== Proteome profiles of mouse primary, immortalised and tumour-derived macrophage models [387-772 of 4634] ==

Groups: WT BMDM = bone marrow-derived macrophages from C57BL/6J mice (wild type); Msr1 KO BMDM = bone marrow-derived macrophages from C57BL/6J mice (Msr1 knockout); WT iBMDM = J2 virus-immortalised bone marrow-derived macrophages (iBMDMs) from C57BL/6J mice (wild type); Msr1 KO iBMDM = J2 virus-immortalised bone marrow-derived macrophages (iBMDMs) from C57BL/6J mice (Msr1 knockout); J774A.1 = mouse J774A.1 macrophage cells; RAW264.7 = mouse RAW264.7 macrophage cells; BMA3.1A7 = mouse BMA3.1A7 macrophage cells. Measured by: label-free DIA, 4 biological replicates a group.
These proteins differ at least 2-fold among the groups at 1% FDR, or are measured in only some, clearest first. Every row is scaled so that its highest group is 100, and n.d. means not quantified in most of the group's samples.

gene_name	description	WT BMDM	Msr1 KO BMDM	WT iBMDM	Msr1 KO iBMDM	J774A.1	RAW264.7	BMA3.1A7
Dennd4c	DENN domain-containing protein 4C	99	100	46	29	15	38	16
Rabep2	Rab GTPase-binding effector protein 2	97	100	63	27	10	43	52
Ass1	Argininosuccinate synthase	31	21	n.d.	n.d.	79	5	100
Serpinb6	Serpin B6	100	96	58	49	22	27	9
Mrc1	Macrophage mannose receptor 1	100	92	9	12	2	n.d.	n.d.
Pttg1ip	Pituitary tumor-transforming gene 1 protein-interacting protein	89	100	7	10	10	7	6
Mrps35	Small ribosomal subunit protein mS35	15	15	97	100	95	82	44
Erlec1	Endoplasmic reticulum lectin 1	67	73	52	45	100	71	8
Rab32	Ras-related protein Rab-32	85	100	33	43	18	20	15
Akap1	A-kinase anchor protein 1, mitochondrial	8	13	63	100	58	32	57
Asah1	Acid ceramidase	100	66	34	23	48	37	8
Cad	Multifunctional protein CAD	20	23	86	100	36	79	89
Dis3	Exosome complex exonuclease RRP44	17	23	81	100	55	69	97
Evi2a	Protein EVI2A	91	100	9	5	42	36	17
Imp4	U3 small nucleolar ribonucleoprotein protein IMP4	10	12	67	100	79	47	98
Scamp1	Secretory carrier-associated membrane protein 1	100	99	9	15	14	33	23
Arhgap25	Rho GTPase-activating protein 25	100	91	17	11	31	18	34
Cd63	CD63 antigen	100	100	61	28	n.d.	6	n.d.
Ifi30	Gamma-interferon-inducible lysosomal thiol reductase	n.d.	n.d.	41	42	100	85	2
Fyb1	FYN-binding protein 1	98	100	20	18	53	44	26
Tor4a	Torsin-4A	92	100	16	12	30	22	11
Man1a1	Mannosyl-oligosaccharide 1,2-alpha-mannosidase IA	97	100	7	33	21	20	8
Cndp2	Cytosolic non-specific dipeptidase	91	100	21	21	16	25	16
Pgm2l1	Glucose 1,6-bisphosphate synthase	89	100	14	19	8	9	16
Cd36	Platelet glycoprotein 4	61	54	19	100	n.d.	5	n.d.
Rab3il1	Guanine nucleotide exchange factor for Rab-3A	100	99	25	20	70	34	13
Ostf1	Osteoclast-stimulating factor 1	95	100	20	20	19	36	20
Dnttip2	Deoxynucleotidyltransferase terminal-interacting protein 2	11	15	59	75	66	49	100
Dap3	Small ribosomal subunit protein mS29	16	21	91	100	74	59	64
Gvin1	Interferon-induced very large GTPase 1	100	72	31	14	10	7	13
Tnfaip8	Tumor necrosis factor alpha-induced protein 8	100	91	10	6	10	14	15
Plxna1	Plexin-A1	76	65	11	19	100	7	25
Eppk1/Plec	Epiplakin	81	84	13	26	100	83	22
Abhd5	1-acylglycerol-3-phosphate O-acyltransferase ABHD5	62	100	6	48	23	51	87
Rab8b	Ras-related protein Rab-8B	94	100	26	29	48	21	16
Stap1	Signal-transducing adaptor protein 1	100	75	11	31	68	91	72
Msh6	DNA mismatch repair protein Msh6	14	17	39	40	42	36	100
Ddx21	Nucleolar RNA helicase 2	14	18	66	100	89	67	59
Abcg1	ATP-binding cassette sub-family G member 1	6	n.d.	60	100	34	50	13
Ppm1h	Protein phosphatase 1H	100	100	51	26	11	36	8
Bysl	Bystin	11	13	50	61	56	52	100
Lpcat2	Lysophosphatidylcholine acyltransferase 2	99	100	n.d.	6	51	46	12
Smpdl3b	Acid sphingomyelinase-like phosphodiesterase 3b	12	13	84	100	77	54	60
Rrp1b	Ribosomal RNA processing protein 1 homolog B	9	11	83	100	82	50	75
Acp2	Lysosomal acid phosphatase	100	96	30	13	30	15	11
Stab1	Stabilin-1	67	100	n.d.	n.d.	5	n.d.	n.d.
Lamp2	Lysosome-associated membrane glycoprotein 2	100	95	35	35	39	15	14
Pes1	Pescadillo homolog	17	23	82	97	100	67	93
Igsf8	Immunoglobulin superfamily member 8	10	13	24	42	100	28	20
Myo1c	Unconventional myosin-Ic	100	94	15	16	99	50	28
Adgre1	Adhesion G protein-coupled receptor E1	84	100	50	31	7	19	57
Tor1aip1	Torsin-1A-interacting protein 1	100	98	22	39	92	48	33
Map1lc3a/Map1lc3b	Microtubule-associated protein 1 light chain 3 alpha	25	29	100	85	28	16	33
Arpc5	Actin-related protein 2/3 complex subunit 5	100	77	24	26	35	18	47
Ctps1	CTP synthase 1	10	14	81	92	41	100	95
Top2a	DNA topoisomerase 2-alpha	5	7	18	42	100	11	27
Anp32e	Acidic leucine-rich nuclear phosphoprotein 32 family member E	15	14	79	43	41	100	49
Nhp2	H/ACA ribonucleoprotein complex subunit 2	11	9	78	75	100	62	43
Arhgap18	Rho GTPase-activating protein 18	100	82	14	14	12	27	9
Wbp2	WW domain-binding protein 2	93	100	39	31	14	24	37
Skap2	Src kinase-associated phosphoprotein 2	96	100	12	14	42	35	27
Blnk	B-cell linker protein	90	100	67	38	10	27	18
Stim1	Stromal interaction molecule 1	100	88	30	10	25	24	29
Sptan1	Spectrin alpha chain, non-erythrocytic 1	95	100	n.d.	19	13	23	18
Anxa6	Annexin A6	99	100	30	29	18	33	9
Bckdha	2-oxoisovalerate dehydrogenase subunit alpha, mitochondrial	16	20	100	69	88	79	31
Ugt1a9/Ugt1a1/Ugt1a6/…	UDP-glucuronosyltransferase 1A9	89	87	16	39	100	38	24
Gda	Guanine deaminase	91	75	n.d.	24	7	100	n.d.
Nvl	Nuclear valosin-containing protein-like	8	12	50	100	93	52	70
Tex264	Testis-expressed protein 264 homolog	90	100	15	24	42	34	17
Gcat	2-amino-3-ketobutyrate coenzyme A ligase, mitochondrial	9	8	57	16	100	85	59
Fasn	Fatty acid synthase	15	14	73	100	52	45	72
Gnas	Guanine nucleotide-binding protein G(s) subunit alpha isoforms short	100	98	75	63	28	42	13
Tmem11	Transmembrane protein 11, mitochondrial	15	12	72	83	100	45	38
Cenpv	Centromere protein V	8	5	91	92	n.d.	100	43
Cgas	Cyclic GMP-AMP synthase	n.d.	9	38	36	100	31	33
Dok1	Docking protein 1	94	100	30	13	31	24	35
Coil	Coilin	n.d.	7	89	96	100	80	46
Actb	Actin, cytoplasmic 1	100	98	17	18	37	17	35
Ppa1	Inorganic pyrophosphatase	17	19	82	100	42	86	62
Ddx51	ATP-dependent RNA helicase DDX51	12	9	68	100	52	37	84
Afdn	Afadin	54	54	34	5	12	100	9
Rrp12	RRP12-like protein	17	25	76	100	77	72	94
Mtx2	Metaxin-2	12	13	94	99	100	87	27
Ndufs8	NADH dehydrogenase [ubiquinone] iron-sulfur protein 8, mitochondrial	22	12	100	87	82	99	20
Pitpna	Phosphatidylinositol transfer protein alpha isoform	100	97	16	15	20	24	29
Kpna2	Importin subunit alpha-1	6	10	22	78	100	17	21
Gtpbp4	GTP-binding protein 4	19	23	54	76	81	52	100
Maoa	Amine oxidase [flavin-containing] A	11	9	71	100	13	15	n.d.
Lamp1	Lysosome-associated membrane glycoprotein 1	100	88	27	30	21	12	14
Mrpl39	Large ribosomal subunit protein mL39	18	18	85	100	77	68	27
Mrpl19	Large ribosomal subunit protein bL19m	15	14	74	100	75	61	49
Trex1	Three-prime repair exonuclease 1	44	25	29	12	100	65	8
Smarcd1	SWI/SNF-related matrix-associated actin-dependent regulator of chromatin subfamily D member 1	4	n.d.	53	61	100	46	69
Mindy1	Ubiquitin carboxyl-terminal hydrolase MINDY-1	93	93	100	74	26	32	7
Mcm5	DNA replication licensing factor MCM5	15	19	34	41	100	43	50
Fkbp15	FK506-binding protein 15	98	100	35	33	19	42	21
Scarb2	Lysosome membrane protein 2	93	100	16	30	15	11	12
Ddx52	Probable ATP-dependent RNA helicase DDX52	14	14	61	100	82	41	88
Ddx20	Probable ATP-dependent RNA helicase DDX20	12	16	100	88	50	56	97
Itpr3	Inositol 1,4,5-trisphosphate-gated calcium channel ITPR3	35	37	n.d.	10	100	60	54
Capn1	Calpain-1 catalytic subunit	98	100	27	27	25	13	26
Akr1a1	Aldo-keto reductase family 1 member A1	100	93	43	26	14	30	17
Nedd4l	E3 ubiquitin-protein ligase NEDD4-like	90	100	39	43	8	n.d.	33
Tra2a	Transformer-2 protein homolog alpha	15	11	66	64	100	48	27
Cpsf7	Cleavage and polyadenylation specificity factor subunit 7	81	71	41	35	86	14	100
Mtmr9	Myotubularin-related protein 9	91	100	n.d.	14	14	25	n.d.
Glmp	Glycosylated lysosomal membrane protein	100	92	19	12	12	17	16
Knop1	Lysine-rich nucleolar protein 1	n.d.	n.d.	57	100	14	11	28
Rftn1	Raftlin	82	100	33	54	32	31	13
Lat2	Linker for activation of T-cells family member 2	91	100	15	14	28	42	n.d.
Ncbp2	Nuclear cap-binding protein subunit 2	15	14	69	100	42	54	32
Acox3	Peroxisomal acyl-coenzyme A oxidase 3	100	96	36	24	49	33	8
Ahcy	Adenosylhomocysteinase	18	19	96	58	76	51	100
Crat	Carnitine O-acetyltransferase	100	81	20	16	9	16	11
Slc43a2	Large neutral amino acids transporter small subunit 4	100	87	8	23	33	13	n.d.
Milr1	Allergin-1	99	100	n.d.	13	60	13	12
Baiap2	BAR/IMD domain-containing adapter protein 2	100	78	22	28	10	25	11
Kras	GTPase KRas	81	80	12	14	100	34	14
Unc93b1	Protein unc-93 homolog B1	100	97	26	25	53	24	9
Fam177a1	Protein FAM177A1	100	96	12	28	18	32	21
Fam111a	Serine protease FAM111A	5	8	8	37	100	18	25
Txnip	Thioredoxin-interacting protein	19	12	21	9	70	100	76
Atp2b1	Plasma membrane calcium-transporting ATPase 1	100	96	40	42	37	40	13
Fkbp4	Peptidyl-prolyl cis-trans isomerase FKBP4	22	24	78	93	83	79	100
Rpl7l1	Large ribosomal subunit protein uL30-like 1	10	16	53	81	100	48	95
Def6	Differentially expressed in FDCP 6	55	56	9	38	100	63	43
Crlf2	Cytokine receptor-like factor 2	96	100	n.d.	6	10	n.d.	n.d.
Ccdc137	Coiled-coil domain-containing protein 137	12	14	66	100	48	51	78
Rsl1d1	Ribosomal L1 domain-containing protein 1	17	17	68	93	77	52	100
Myh9	Myosin-9	93	100	22	26	56	38	38
Hat1	Histone acetyltransferase type B catalytic subunit	5	12	100	89	70	54	77
Gnb2	Guanine nucleotide-binding protein G(I)/G(S)/G(T) subunit beta-2	30	32	70	74	100	88	9
Itga6	Integrin alpha-6	98	100	15	9	38	n.d.	48
Wdr81	WD repeat-containing protein 81	100	97	81	53	13	44	46
Atp1a3	Sodium/potassium-transporting ATPase subunit alpha-3	10	12	26	100	8	27	20
Rps6ka3	Ribosomal protein S6 kinase alpha-3	87	100	18	14	34	43	35
Uqcc5	Ubiquinol-cytochrome c reductase complex assembly factor 5	12	11	100	90	85	51	23
Ptcd3	Small ribosomal subunit protein mS39	17	18	92	100	89	58	71
Cpne1	Copine-1	40	37	30	17	30	24	100
Smap2	Stromal membrane-associated protein 2	100	93	17	22	22	45	37
Epn1	Epsin-1	97	100	16	8	45	20	26
Vdac1	Non-selective voltage-gated ion channel VDAC1	43	41	71	92	100	70	14
Phf11	PHD finger protein 11	n.d.	n.d.	8	n.d.	14	100	5
Gas7	Growth arrest-specific protein 7	16	8	3	4	11	100	2
Lgmn	Legumain	61	63	39	100	76	86	13
Lgals1	Galectin-1	89	100	13	15	35	23	18
Acsl3	Fatty acid CoA ligase Acsl3	20	12	36	44	100	30	74
Czib	CXXC motif containing zinc binding protein	33	38	100	87	n.d.	96	11
Neu1	Sialidase-1	60	66	29	12	100	43	14
Znf622	Cytoplasmic 60S subunit biogenesis factor ZNF622	18	19	58	44	52	47	100
Map1lc3b	Microtubule-associated protein 1 light chain 3 beta	57	55	99	100	22	11	66
Ppan	Suppressor of SWI4 1 homolog	13	13	61	66	93	62	100
Slc1a5	Neutral amino acid transporter B(0)	14	16	78	86	100	92	90
Rpia	Ribose-5-phosphate isomerase	14	12	100	78	45	62	99
Wdr3	WD repeat-containing protein 3	n.d.	11	66	100	63	39	83
Mrpl1	Large ribosomal subunit protein uL1m	10	10	100	100	69	64	n.d.
Echdc1	Ethylmalonyl-CoA decarboxylase	20	13	81	100	28	58	28
Chaf1b	Chromatin assembly factor 1 subunit B	8	13	50	60	100	40	78
Fndc3b	Fibronectin type III domain-containing protein 3B	57	48	10	9	100	36	n.d.
Pacc1	Proton-activated chloride channel	81	100	37	28	41	9	49
Msn	Moesin	100	98	24	26	54	32	33
Uchl1	Ubiquitin carboxyl-terminal hydrolase isozyme L1	100	73	n.d.	2	n.d.	n.d.	40
Selenos	Selenoprotein S	100	81	9	37	96	25	33
Ppp1r18	Phostensin	98	100	26	18	91	52	93
Gart	Trifunctional purine biosynthetic protein adenosine-3	21	27	72	100	31	44	78
Pdlim5	PDZ and LIM domain protein 5	100	97	23	17	27	43	22
Nfkb2	Nuclear factor NF-kappa-B p100 subunit	88	62	19	12	59	94	100
Mri1	Methylthioribose-1-phosphate isomerase	19	20	100	76	39	51	49
Uck2	Uridine-cytidine kinase 2	17	15	42	100	6	82	66
Wasf2	Actin-binding protein WASF2	93	100	22	22	37	38	24
Sqle	Squalene monooxygenase	14	10	19	45	100	7	25
Osbpl11	Oxysterol-binding protein-related protein 11	78	100	32	22	17	12	9
Vamp7	Vesicle-associated membrane protein 7	100	89	38	51	75	39	12
Plod1	Procollagen-lysine,2-oxoglutarate 5-dioxygenase 1	19	24	20	24	100	59	16
Cert1	Ceramide transfer protein	93	100	65	51	17	61	39
Nip7	60S ribosome subunit biogenesis protein NIP7 homolog	n.d.	11	61	96	100	41	77
Maip1	m-AAA protease-interacting protein 1, mitochondrial	3	n.d.	79	100	65	62	37
Ech1	Delta(3,5)-Delta(2,4)-dienoyl-CoA isomerase, mitochondrial	48	63	57	100	39	57	10
Slc7a5	Large neutral amino acids transporter small subunit 1	16	19	68	76	72	100	97
Cisd2	CDGSH iron-sulfur domain-containing protein 2	8	11	42	57	100	52	27
Plekho2	Pleckstrin homology domain-containing family O member 2	100	87	24	15	28	32	15
Fnbp1	Formin-binding protein 1	84	100	13	27	61	49	34
Eea1	Early endosome antigen 1	100	85	13	15	27	25	14
Slc44a1	Choline transporter-like protein 1	89	71	9	17	5	100	23
Elac2	Zinc phosphodiesterase ELAC protein 2	12	10	79	100	43	62	54
Hook3	Protein Hook homolog 3	93	100	23	24	27	52	17
Qdpr	Dihydropteridine reductase	91	100	83	53	20	42	65
Ckap4	Cytoskeleton-associated protein 4	47	50	15	n.d.	26	100	45
Chmp5	Charged multivesicular body protein 5	88	100	34	10	8	25	37
Uhrf1	E3 ubiquitin-protein ligase UHRF1	7	9	10	25	100	10	26
Ruvbl1	RuvB-like 1	23	21	87	83	70	60	100
Asns	Asparagine synthetase [glutamine-hydrolyzing]	17	22	58	40	22	66	100
Lima1	LIM domain and actin-binding protein 1	47	43	93	61	100	15	25
St3gal5	Lactosylceramide alpha-2,3-sialyltransferase	n.d.	n.d.	n.d.	n.d.	100	4	15
Znrd2	Protein ZNRD2	13	13	30	14	6	10	100
Cast	Calpastatin	96	100	19	14	13	35	17
S100a11	Protein S100-A11	100	61	6	n.d.	n.d.	21	34
Kbtbd11	Kelch repeat and BTB domain-containing protein 11	n.d.	n.d.	n.d.	n.d.	n.d.	100	6
Saraf	Store-operated calcium entry-associated regulatory factor	91	100	16	30	24	8	23
Sf3b5	Splicing factor 3B subunit 5	61	49	11	6	n.d.	7	100
Hspd1	60 kDa heat shock protein, mitochondrial	22	23	82	100	80	74	93
Stxbp5	Syntaxin-binding protein 5	100	88	68	38	7	49	12
Dctn2	Dynactin subunit 2	100	97	43	31	22	46	54
Mrpl22	Large ribosomal subunit protein uL22m	17	21	83	100	77	51	39
Zfyve19	Abscission/NoCut checkpoint regulator	63	56	100	57	7	52	44
Taldo1	Transaldolase	100	97	20	18	40	28	33
Tnfaip8l2	Tumor necrosis factor alpha-induced protein 8-like protein 2	100	83	40	12	45	46	85
Ctsc	Dipeptidyl peptidase 1	62	58	23	36	100	14	21
Parp14	Protein mono-ADP-ribosyltransferase PARP14	100	79	55	18	40	90	8
Iqgap1	Ras GTPase-activating-like protein IQGAP1	98	100	22	28	29	40	23
Snx3	Sorting nexin-3	99	100	32	34	43	40	23
Sptbn1	Spectrin beta chain, non-erythrocytic 1	93	100	n.d.	21	13	28	19
Gripap1	GRIP1-associated protein 1	49	40	28	25	15	100	22
Ptgr1	Prostaglandin reductase 1	94	100	33	35	27	16	27
Eps15	Epidermal growth factor receptor substrate 15	98	100	24	23	19	40	48
Ddx49	Probable ATP-dependent RNA helicase DDX49	6	8	44	60	55	30	100
Ptpra	Receptor-type tyrosine-protein phosphatase alpha	97	100	33	36	83	51	12
Flot1	Flotillin-1	97	100	n.d.	n.d.	28	15	10
Ccdc91	Coiled-coil domain-containing protein 91	46	48	34	3	6	100	n.d.
Scp2	Sterol carrier protein 2	100	89	31	38	34	47	20
Lsg1	Large subunit GTPase 1 homolog	15	20	71	93	53	37	100
Vamp4	Vesicle-associated membrane protein 4	10	13	66	53	83	100	48
Prkar2b	cAMP-dependent protein kinase type II-beta regulatory subunit	100	95	33	33	23	72	6
Scnm1	Sodium channel modifier 1	n.d.	12	100	53	5	14	92
Sord	Sorbitol dehydrogenase	46	46	100	46	13	20	59
Anxa3	Annexin A3	82	100	20	21	36	14	52
Clec10a	C-type lectin domain family 10 member A	5	n.d.	12	6	100	n.d.	9
Elp3	Elongator complex protein 3	15	19	100	55	26	39	78
Mrpl32	Large ribosomal subunit protein bL32m	n.d.	n.d.	89	100	70	78	7
Apex1	DNA repair nuclease/redox regulator APEX1	25	23	100	89	32	62	91
Soat1	Sterol O-acyltransferase 1	31	33	51	100	54	36	18
Xpo5	Exportin-5	15	14	63	94	89	55	100
Prim2	DNA primase large subunit	15	12	61	66	100	57	86
Nolc1	Nucleolar and coiled-body phosphoprotein 1	12	15	92	98	72	53	100
Dcaf13	DDB1- and CUL4-associated factor 13	16	16	53	93	72	42	100
Hsph1	Heat shock protein 105 kDa	19	22	64	100	36	80	100
Mrps18b	Small ribosomal subunit protein mS40	17	8	88	100	73	71	27
Aldh2	Aldehyde dehydrogenase, mitochondrial	94	100	43	44	19	27	21
Trim14	Tripartite motif-containing protein 14	100	82	17	n.d.	30	66	8
Prdx5	Peroxiredoxin-5, mitochondrial	100	93	29	16	37	37	22
Atic	Bifunctional purine biosynthesis protein ATIC	21	23	51	51	42	40	100
Oxr1	Oxidation resistance protein 1	100	91	28	21	18	12	17
Asap1	Arf-GAP with SH3 domain, ANK repeat and PH domain-containing protein 1	100	83	22	25	84	26	10
Prkacb	cAMP-dependent protein kinase catalytic subunit beta	100	100	29	36	40	33	17
Nop16	Nucleolar protein 16	18	22	55	72	52	47	100
Smpd1	Sphingomyelin phosphodiesterase	98	100	7	4	34	18	n.d.
Nop58	Nucleolar protein 58	20	22	74	82	87	56	100
Msto1	Protein misato homolog 1	19	16	100	50	46	80	70
Hk1	Hexokinase-1	64	61	26	21	69	100	19
Blvra	Biliverdin reductase A	38	41	100	51	42	64	12
Rfc2	Replication factor C subunit 2	25	20	89	100	99	80	79
Rad23b	UV excision repair protein RAD23 homolog B	60	60	46	32	17	31	100
Oasl1	2'-5'-oligoadenylate synthase-like protein 1	n.d.	n.d.	10	n.d.	8	100	3
Cyba	Cytochrome b-245 light chain	19	18	35	31	25	100	4
Myo9b	Unconventional myosin-IXb	92	100	31	27	21	33	19
Pfas	Phosphoribosylformylglycinamidine synthase	24	22	76	100	48	90	82
Mfsd1	Lysosomal dipeptide transporter MFSD1	100	84	9	8	11	n.d.	25
Snx2	Sorting nexin-2	94	100	27	26	65	27	71
Snx8	Sorting nexin-8	93	100	27	27	38	15	21
Nab2	NGFI-A-binding protein 2	45	45	26	9	15	100	39
Clec12a	C-type lectin domain family 12 member A	88	91	8	26	38	100	n.d.
Psmb9	Proteasome subunit beta type-9	52	41	14	n.d.	100	57	16
Grhpr	Glyoxylate reductase/hydroxypyruvate reductase	24	26	54	37	14	100	67
Fgd3	FYVE, RhoGEF and PH domain-containing protein 3	56	59	16	17	31	100	36
Ptk2b	Protein-tyrosine kinase 2-beta	94	100	20	19	31	26	39
Tsr2	Pre-rRNA-processing protein TSR2 homolog	13	10	57	48	8	35	100
Mvp	Major vault protein	100	89	22	28	42	67	32
Stk10	Serine/threonine-protein kinase 10	100	98	20	23	92	63	79
Flnc	Filamin-C	100	81	n.d.	n.d.	n.d.	3	22
Abcg2	Broad substrate specificity ATP-binding cassette transporter ABCG2	9	n.d.	90	100	37	n.d.	16
Gla	Alpha-galactosidase A	100	95	82	79	59	35	11
Snap23	Synaptosomal-associated protein 23	100	95	51	30	28	26	16
Nfs1	Cysteine desulfurase	27	23	100	74	60	64	26
Hnrnph2	Heterogeneous nuclear ribonucleoprotein H2	21	24	100	79	72	89	13
Ikzf1	DNA-binding protein Ikaros	13	22	50	52	82	59	100
Cr1l	Complement component receptor 1-like protein	77	80	35	75	83	100	8
Cmpk1	UMP-CMP kinase	95	100	51	55	22	72	37
Alg5	Dolichyl-phosphate beta-glucosyltransferase	57	54	87	100	90	65	14
Cluh	Clustered mitochondria protein homolog	17	22	82	100	34	61	65
Ckb	Creatine kinase B-type	100	100	11	16	66	37	48
Scpep1	Retinoid-inducible serine carboxypeptidase	100	68	33	38	35	20	15
Hp1bp3	Heterochromatin protein 1-binding protein 3	100	92	22	25	49	44	39
Dynlrb1	Dynein light chain roadblock-type 1	100	91	31	17	16	22	63
Pus1	Pseudouridylate synthase 1 homolog	18	17	94	100	44	75	95
Nme4	Nucleoside diphosphate kinase, mitochondrial	22	23	46	33	100	10	11
Grwd1	Glutamate-rich WD repeat-containing protein 1	18	24	100	85	99	62	72
Slc4a7	Sodium bicarbonate cotransporter 3	n.d.	8	15	41	100	68	n.d.
Cfp	Properdin	15	13	n.d.	9	100	18	20
Plpp1	Phospholipid phosphatase 1	n.d.	n.d.	n.d.	n.d.	6	100	n.d.
Rfc5	Replication factor C subunit 5	17	28	78	83	100	60	72
Ttyh3	Protein tweety homolog 3	100	93	55	26	25	13	n.d.
Exosc9	Exosome complex component RRP45	17	16	79	62	100	68	40
Ptpn18	Tyrosine-protein phosphatase non-receptor type 18	100	97	20	12	38	25	61
Commd7	COMM domain-containing protein 7	100	89	20	14	n.d.	15	53
Srxn1	Sulfiredoxin-1	85	100	16	14	30	10	21
Fcer1g	High affinity immunoglobulin epsilon receptor subunit gamma	100	85	19	19	58	18	35
Bzw2	eIF5-mimic protein 1	14	13	87	78	37	41	100
Fnbp1l	Formin-binding protein 1-like	40	35	12	n.d.	13	100	n.d.
Rfc4	Replication factor C subunit 4	18	24	82	90	100	75	72
Ybx1	Y-box-binding protein 1	87	100	20	23	17	19	69
Prpf19	Pre-mRNA-processing factor 19	24	28	62	81	100	55	63
Stxbp1	Syntaxin-binding protein 1	27	29	20	11	33	100	48
Nop56	Nucleolar protein 56	23	24	70	77	100	61	84
Galnt7	N-acetylgalactosaminyltransferase 7	21	33	31	43	82	100	20
Shmt1	Serine hydroxymethyltransferase, cytosolic	n.d.	n.d.	95	100	25	22	80
Rilpl2	RILP-like protein 2	19	13	100	39	n.d.	20	8
Lgals8	Galectin-8	78	100	49	44	15	43	10
Ncbp1	Nuclear cap-binding protein subunit 1	17	21	85	100	50	46	83
Ttc27	Tetratricopeptide repeat protein 27	7	9	28	38	23	19	100
Aldh7a1	Alpha-aminoadipic semialdehyde dehydrogenase	93	100	52	47	10	15	27
Slc6a12	Sodium- and chloride-dependent betaine transporter	n.d.	n.d.	5	n.d.	n.d.	100	n.d.
Anxa5	Annexin A5	84	75	33	14	47	100	28
F13a1	Coagulation factor XIII A chain	78	100	13	n.d.	3	n.d.	n.d.
Myo18a	Unconventional myosin-XVIIIa	94	100	30	32	45	49	17
Timm23	Mitochondrial import inner membrane translocase subunit Tim23	18	15	42	98	100	24	39
Sri	Sorcin	100	87	37	28	19	43	30
Pycr2	Pyrroline-5-carboxylate reductase 2	25	24	64	61	100	63	91
Ccdc22	Coiled-coil domain-containing protein 22	100	95	67	61	20	63	47
Aurkaip1	Small ribosomal subunit protein mS38	36	8	100	58	50	60	39
Hexim1	Protein HEXIM1	25	24	30	20	85	38	100
FRRS1	Ferric-chelate reductase 1	28	25	71	44	100	39	14
Atp5if1	ATPase inhibitor, mitochondrial	100	82	24	20	25	35	32
Ehmt1	Histone-lysine N-methyltransferase EHMT1	14	21	48	58	100	48	49
Q91V76	Ester hydrolase C11orf54 homolog	100	96	100	75	18	24	22
Prmt5	Protein arginine N-methyltransferase 5	23	25	84	64	26	47	100
Atp6v0d1	V-type proton ATPase subunit d 1	100	97	36	35	22	31	17
P10404	MLV-related proviral Env polyprotein	n.d.	n.d.	8	24	4	100	10
Pmvk	Phosphomevalonate kinase	18	13	100	49	50	41	69
Exosc2	Exosome complex component RRP4	19	25	70	76	100	72	73
Carhsp1	Calcium-regulated heat stable protein 1	100	86	34	11	45	78	94
Ddx31	ATP-dependent DNA helicase DDX31	25	15	63	100	79	23	91
Ndufb8	NADH dehydrogenase [ubiquinone] 1 beta subcomplex subunit 8, mitochondrial	100	90	40	26	17	36	56
Itga4	Integrin alpha-4	15	18	49	31	18	100	20
Slc12a6	Solute carrier family 12 member 6	75	100	9	10	32	31	37
Ssb	Lupus La protein homolog	28	29	100	73	73	58	55
Gnl2	Nucleolar GTP-binding protein 2	18	25	59	89	88	53	100
Uchl3	Ubiquitin carboxyl-terminal hydrolase isozyme L3	52	51	79	53	15	73	100
Poldip2	Polymerase delta-interacting protein 2	17	28	83	100	63	42	45
Galnt2	Polypeptide N-acetylgalactosaminyltransferase 2	100	99	22	32	91	21	32
Utp3	Something about silencing protein 10	16	12	89	100	92	62	87
Hdgfl2	Hepatoma-derived growth factor-related protein 2	53	45	32	21	69	54	100
Brix1	Ribosome biogenesis protein BRX1 homolog	18	17	55	81	100	48	79
Timm10	Mitochondrial import inner membrane translocase subunit Tim10	14	20	100	9	8	9	27
Acaa2	3-ketoacyl-CoA thiolase, mitochondrial	64	63	100	100	32	71	20
Cacybp	Calcyclin-binding protein	22	25	64	77	67	53	100
Nsun5	28S rRNA (cytosine-C(5))-methyltransferase	12	7	80	100	53	59	100
Dync1li2	Cytoplasmic dynein 1 light intermediate chain 2	82	77	37	45	69	100	16
Lgals3bp	Galectin-3-binding protein	100	74	11	15	52	17	n.d.
Polr2i	DNA-directed RNA polymerase II subunit RPB9	49	49	37	16	10	23	100
Ddx54	ATP-dependent RNA helicase DDX54	21	21	62	91	99	59	100
Atad3a	ATPase family AAA domain-containing protein 3A	21	20	99	100	45	64	30
Ptma	Prothymosin alpha	27	33	36	13	11	17	100
Bphl	Serine hydrolase BPHL	92	100	64	67	51	79	12
Rbm28	RNA-binding protein 28	19	24	55	92	100	65	72
Ywhah	14-3-3 protein eta	100	84	17	23	30	33	31
Cbr3	Carbonyl reductase [NADPH] 3	97	100	11	n.d.	25	47	n.d.
Fblim1	Filamin-binding LIM protein 1	20	40	100	78	n.d.	10	n.d.
Ciao2b	Cytosolic iron-sulfur assembly component 2B	86	72	30	17	11	37	100
Dph2	2-(3-amino-3-carboxypropyl)histidine synthase subunit 2	14	13	98	72	21	47	100
Sh3bgrl	Adapter Sh3bgrl	100	88	47	20	18	35	18
Prps1	Ribose-phosphate pyrophosphokinase 1	11	23	87	100	41	55	54
Osbpl8	Oxysterol-binding protein-related protein 8	92	100	49	48	36	40	16
Exosc10	Exosome complex component 10	25	26	100	92	100	88	89
Eif6	Eukaryotic translation initiation factor 6	25	23	73	54	71	52	100
Gnai2	Guanine nucleotide-binding protein G(i) subunit alpha-2	95	92	28	37	100	53	17
Creb1	Cyclic AMP-responsive element-binding protein 1	82	85	24	18	47	34	100
Rab3d	Ras-related protein Rab-3D	100	96	18	6	66	22	n.d.
Utp20	Small subunit processome component 20 homolog	17	19	65	100	67	48	73
Trap1	Heat shock protein 75 kDa, mitochondrial	25	28	100	95	45	76	77
Pak1ip1	p21-activated protein kinase-interacting protein 1	15	25	77	100	92	53	56
Cks2	Cyclin-dependent kinases regulatory subunit 2	5	15	100	82	39	8	48
Plaur	Urokinase plasminogen activator surface receptor	70	63	7	32	100	34	16
Tomm34	Mitochondrial import receptor subunit TOM34	27	28	75	44	29	25	100
Dnajc3	DnaJ homolog subfamily C member 3	90	100	24	39	98	76	42
Wdr77	Methylosome protein WDR77	18	17	100	86	35	59	67
Rhoa	Transforming protein RhoA	93	100	15	21	19	19	28
Gtf2a1	Transcription initiation factor IIA subunit 1	67	42	55	23	13	38	100
Gys1	Glycogen [starch] synthase, muscle	24	24	100	51	15	88	40
Csnk2b	Casein kinase II subunit beta	24	23	100	80	94	81	82
Uqcrh	Cytochrome b-c1 complex subunit 6, mitochondrial	11	8	100	20	21	19	9
Sh3bp1	SH3 domain-binding protein 1	100	91	41	17	81	65	57
Eif1ax	Eukaryotic translation initiation factor 1A, X-chromosomal	10	8	100	69	79	61	13
Ddx56	Probable ATP-dependent RNA helicase DDX56	15	21	66	85	95	53	100
Mcm7	DNA replication licensing factor MCM7	23	29	54	60	100	60	69
Rsl24d1	Probable ribosome biogenesis protein RLP24	15	23	67	95	100	61	90